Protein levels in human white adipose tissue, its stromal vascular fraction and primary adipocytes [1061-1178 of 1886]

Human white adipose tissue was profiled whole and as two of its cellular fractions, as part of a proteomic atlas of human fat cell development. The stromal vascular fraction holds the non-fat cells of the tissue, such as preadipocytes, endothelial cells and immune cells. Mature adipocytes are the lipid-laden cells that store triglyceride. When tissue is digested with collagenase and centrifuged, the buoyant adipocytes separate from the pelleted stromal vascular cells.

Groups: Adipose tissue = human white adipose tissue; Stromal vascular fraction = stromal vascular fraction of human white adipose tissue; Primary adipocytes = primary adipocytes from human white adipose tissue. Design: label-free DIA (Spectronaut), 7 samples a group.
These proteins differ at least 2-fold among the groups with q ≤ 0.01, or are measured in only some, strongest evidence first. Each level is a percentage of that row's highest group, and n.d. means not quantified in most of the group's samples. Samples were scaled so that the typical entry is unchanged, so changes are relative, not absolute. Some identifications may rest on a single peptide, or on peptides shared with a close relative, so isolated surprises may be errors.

- PARK7  Adipose tissue = 36, Stromal vascular fraction = 30, Primary adipocytes = 100
- RRAGA  Adipose tissue = 71, Stromal vascular fraction = 46, Primary adipocytes = 100
- DPP4  Adipose tissue = 29, Stromal vascular fraction = 100, Primary adipocytes = n.d.
- ECH1  Adipose tissue = 68, Stromal vascular fraction = 42, Primary adipocytes = 100
- DGAT1  Adipose tissue = 25, Stromal vascular fraction = 31, Primary adipocytes = 100
- TMEM205  Adipose tissue = 38, Stromal vascular fraction = 44, Primary adipocytes = 100
- SF3A2  Adipose tissue = 67, Stromal vascular fraction = 100, Primary adipocytes = 33
- MGST2  Adipose tissue = 49, Stromal vascular fraction = 100, Primary adipocytes = 38
- PTPN12  Adipose tissue = 78, Stromal vascular fraction = 100, Primary adipocytes = 39
- EHBP1  Adipose tissue = 94, Stromal vascular fraction = 46, Primary adipocytes = 100
- PFKP  Adipose tissue = 26, Stromal vascular fraction = 59, Primary adipocytes = 100
- ALDH1A1  Adipose tissue = 100, Stromal vascular fraction = 35, Primary adipocytes = 71
- ECM2  Adipose tissue = 100, Stromal vascular fraction = 36, Primary adipocytes = 94
- TRIM47  Adipose tissue = 42, Stromal vascular fraction = 100, Primary adipocytes = n.d.
- WWOX  Adipose tissue = 57, Stromal vascular fraction = 37, Primary adipocytes = 100
- CYBA  Adipose tissue = 24, Stromal vascular fraction = 100, Primary adipocytes = n.d.
- LIN7C  Adipose tissue = 77, Stromal vascular fraction = 43, Primary adipocytes = 100
- SLC25A3  Adipose tissue = 47, Stromal vascular fraction = 62, Primary adipocytes = 100
- BASP1  Adipose tissue = 37, Stromal vascular fraction = 100, Primary adipocytes = n.d.
- LSM8  Adipose tissue = 100, Stromal vascular fraction = 80, Primary adipocytes = 34
- UFD1  Adipose tissue = 93, Stromal vascular fraction = 46, Primary adipocytes = 100
- MECR  Adipose tissue = 68, Stromal vascular fraction = 41, Primary adipocytes = 100
- SPR  Adipose tissue = 56, Stromal vascular fraction = 38, Primary adipocytes = 100
- SF3B2  Adipose tissue = 70, Stromal vascular fraction = 100, Primary adipocytes = 47
- HACD2  Adipose tissue = 42, Stromal vascular fraction = 37, Primary adipocytes = 100
- VAPA  Adipose tissue = 72, Stromal vascular fraction = 47, Primary adipocytes = 100
- RPA3  Adipose tissue = 44, Stromal vascular fraction = 100, Primary adipocytes = 73
- RABIF  Adipose tissue = 100, Stromal vascular fraction = 34, Primary adipocytes = 29
- GNL1  Adipose tissue = 56, Stromal vascular fraction = 100, Primary adipocytes = 35
- PSPH  Adipose tissue = 68, Stromal vascular fraction = 41, Primary adipocytes = 100
- ITGB1  Adipose tissue = 75, Stromal vascular fraction = 48, Primary adipocytes = 100
- MAL2  Adipose tissue = 64, Stromal vascular fraction = 28, Primary adipocytes = 100
- PRPSAP2  Adipose tissue = 83, Stromal vascular fraction = 100, Primary adipocytes = 32
- ACTR3B  Adipose tissue = 48, Stromal vascular fraction = 100, Primary adipocytes = 39
- FADS3  Adipose tissue = 51, Stromal vascular fraction = 34, Primary adipocytes = 100
- MATR3  Adipose tissue = 57, Stromal vascular fraction = 100, Primary adipocytes = 43
- EDNRA  Adipose tissue = 44, Stromal vascular fraction = 100, Primary adipocytes = 30
- ACTN4  Adipose tissue = 80, Stromal vascular fraction = 100, Primary adipocytes = 40
- GFUS  Adipose tissue = 100, Stromal vascular fraction = 89, Primary adipocytes = 34
- PRAF2  Adipose tissue = 43, Stromal vascular fraction = 100, Primary adipocytes = 36
- MPP1  Adipose tissue = 47, Stromal vascular fraction = 100, Primary adipocytes = 22
- LILRB5  Adipose tissue = 24, Stromal vascular fraction = 100, Primary adipocytes = n.d.
- ASPH  Adipose tissue = 57, Stromal vascular fraction = 41, Primary adipocytes = 100
- WDR44  Adipose tissue = 70, Stromal vascular fraction = 100, Primary adipocytes = 44
- RBM39  Adipose tissue = 37, Stromal vascular fraction = 100, Primary adipocytes = 39
- PID1  Adipose tissue = 42, Stromal vascular fraction = 100, Primary adipocytes = 39
- CREB1  Adipose tissue = 48, Stromal vascular fraction = 100, Primary adipocytes = n.d.
- CWF19L1  Adipose tissue = n.d., Stromal vascular fraction = 100, Primary adipocytes = 33
- SMARCA2  Adipose tissue = 36, Stromal vascular fraction = 100, Primary adipocytes = 34
- TMED8  Adipose tissue = 71, Stromal vascular fraction = 40, Primary adipocytes = 100
- SLC25A51  Adipose tissue = 42, Stromal vascular fraction = 38, Primary adipocytes = 100
- AGO1  Adipose tissue = 62, Stromal vascular fraction = 100, Primary adipocytes = 33
- FLNA  Adipose tissue = 95, Stromal vascular fraction = 100, Primary adipocytes = 48
- CRADD  Adipose tissue = 40, Stromal vascular fraction = 25, Primary adipocytes = 100
- RAB11FIP1  Adipose tissue = 77, Stromal vascular fraction = 100, Primary adipocytes = 40
- FKBP4  Adipose tissue = 100, Stromal vascular fraction = 92, Primary adipocytes = 41
- TOR1AIP2  Adipose tissue = 63, Stromal vascular fraction = 38, Primary adipocytes = 100
- TMEM245  Adipose tissue = 65, Stromal vascular fraction = 36, Primary adipocytes = 100
- SH3KBP1  Adipose tissue = 98, Stromal vascular fraction = 45, Primary adipocytes = 100
- HADHA  Adipose tissue = 49, Stromal vascular fraction = 46, Primary adipocytes = 100
- TARDBP  Adipose tissue = n.d., Stromal vascular fraction = 100, Primary adipocytes = 36
- VTA1  Adipose tissue = 34, Stromal vascular fraction = 48, Primary adipocytes = 100
- STX8  Adipose tissue = 100, Stromal vascular fraction = 40, Primary adipocytes = 91
- TCOF1  Adipose tissue = 54, Stromal vascular fraction = 100, Primary adipocytes = 38
- CYB5R3  Adipose tissue = 67, Stromal vascular fraction = 46, Primary adipocytes = 100
- CTNNA1  Adipose tissue = 92, Stromal vascular fraction = 100, Primary adipocytes = 44
- RPL34  Adipose tissue = 78, Stromal vascular fraction = 100, Primary adipocytes = 44
- FUT8  Adipose tissue = 38, Stromal vascular fraction = 100, Primary adipocytes = n.d.
- GBP1  Adipose tissue = 48, Stromal vascular fraction = 100, Primary adipocytes = 40
- PDGFRB  Adipose tissue = 48, Stromal vascular fraction = 100, Primary adipocytes = n.d.
- LUC7L  Adipose tissue = 62, Stromal vascular fraction = 100, Primary adipocytes = 41
- RIGI  Adipose tissue = 61, Stromal vascular fraction = 100, Primary adipocytes = 38
- SMARCE1  Adipose tissue = 92, Stromal vascular fraction = 100, Primary adipocytes = 32
- ETFDH  Adipose tissue = 63, Stromal vascular fraction = 41, Primary adipocytes = 100
- CRABP2  Adipose tissue = 31, Stromal vascular fraction = 100, Primary adipocytes = n.d.
- CCAR1  Adipose tissue = 48, Stromal vascular fraction = 100, Primary adipocytes = 34
- IQGAP1  Adipose tissue = 59, Stromal vascular fraction = 100, Primary adipocytes = 49
- TAGLN  Adipose tissue = 100, Stromal vascular fraction = 71, Primary adipocytes = 23
- MAN1A1  Adipose tissue = 63, Stromal vascular fraction = 100, Primary adipocytes = 39
- KRAS  Adipose tissue = 61, Stromal vascular fraction = 100, Primary adipocytes = 46
- RPRD1B  Adipose tissue = 65, Stromal vascular fraction = 100, Primary adipocytes = 41
- TJP2  Adipose tissue = 97, Stromal vascular fraction = 43, Primary adipocytes = 100
- CRIP2  Adipose tissue = 75, Stromal vascular fraction = 100, Primary adipocytes = 18
- TIAL1  Adipose tissue = 65, Stromal vascular fraction = 100, Primary adipocytes = 41
- CTCF  Adipose tissue = 20, Stromal vascular fraction = 100, Primary adipocytes = n.d.
- NDUFS6  Adipose tissue = 68, Stromal vascular fraction = 29, Primary adipocytes = 100
- STK39  Adipose tissue = 53, Stromal vascular fraction = 36, Primary adipocytes = 100
- SYK  Adipose tissue = 34, Stromal vascular fraction = 100, Primary adipocytes = n.d.
- PDHA1  Adipose tissue = 57, Stromal vascular fraction = 46, Primary adipocytes = 100
- DDAH2  Adipose tissue = 73, Stromal vascular fraction = 42, Primary adipocytes = 100
- PTRH2  Adipose tissue = 48, Stromal vascular fraction = 40, Primary adipocytes = 100
- RPL30  Adipose tissue = 41, Stromal vascular fraction = 100, Primary adipocytes = n.d.
- SHMT1  Adipose tissue = 83, Stromal vascular fraction = 38, Primary adipocytes = 100
- DDX46  Adipose tissue = 43, Stromal vascular fraction = 100, Primary adipocytes = 37
- CPT2  Adipose tissue = 49, Stromal vascular fraction = 47, Primary adipocytes = 100
- SYVN1  Adipose tissue = 56, Stromal vascular fraction = 28, Primary adipocytes = 100
- ADRA2A  Adipose tissue = 80, Stromal vascular fraction = 39, Primary adipocytes = 100
- TNS2  Adipose tissue = 100, Stromal vascular fraction = 81, Primary adipocytes = 36
- SGCD  Adipose tissue = 77, Stromal vascular fraction = 41, Primary adipocytes = 100
- RABGGTA  Adipose tissue = 83, Stromal vascular fraction = 46, Primary adipocytes = 100
- HIBADH  Adipose tissue = 26, Stromal vascular fraction = 27, Primary adipocytes = 100
- CMBL  Adipose tissue = 77, Stromal vascular fraction = 44, Primary adipocytes = 100
- HNRNPR  Adipose tissue = 52, Stromal vascular fraction = 100, Primary adipocytes = 46
- PEBP1  Adipose tissue = 85, Stromal vascular fraction = 45, Primary adipocytes = 100
- C4BPB  Adipose tissue = 100, Stromal vascular fraction = 28, Primary adipocytes = n.d.
- PLD3  Adipose tissue = 34, Stromal vascular fraction = 100, Primary adipocytes = 37
- EPB41L2  Adipose tissue = 74, Stromal vascular fraction = 48, Primary adipocytes = 100
- SLC22A3  Adipose tissue = 69, Stromal vascular fraction = 34, Primary adipocytes = 100
- UBE4A  Adipose tissue = 67, Stromal vascular fraction = 40, Primary adipocytes = 100
- PFKFB1  Adipose tissue = 91, Stromal vascular fraction = 34, Primary adipocytes = 100
- LARP1  Adipose tissue = 50, Stromal vascular fraction = 39, Primary adipocytes = 100
- LRRC14  Adipose tissue = n.d., Stromal vascular fraction = 25, Primary adipocytes = 100
- NIT1  Adipose tissue = 69, Stromal vascular fraction = 47, Primary adipocytes = 100
- STEAP3  Adipose tissue = 74, Stromal vascular fraction = 100, Primary adipocytes = 36
- SLC9A1  Adipose tissue = 100, Stromal vascular fraction = n.d., Primary adipocytes = 26
- PTK2  Adipose tissue = 67, Stromal vascular fraction = 100, Primary adipocytes = 45
- CYTH3  Adipose tissue = 58, Stromal vascular fraction = 100, Primary adipocytes = 37
- TRIM25  Adipose tissue = 48, Stromal vascular fraction = 100, Primary adipocytes = 43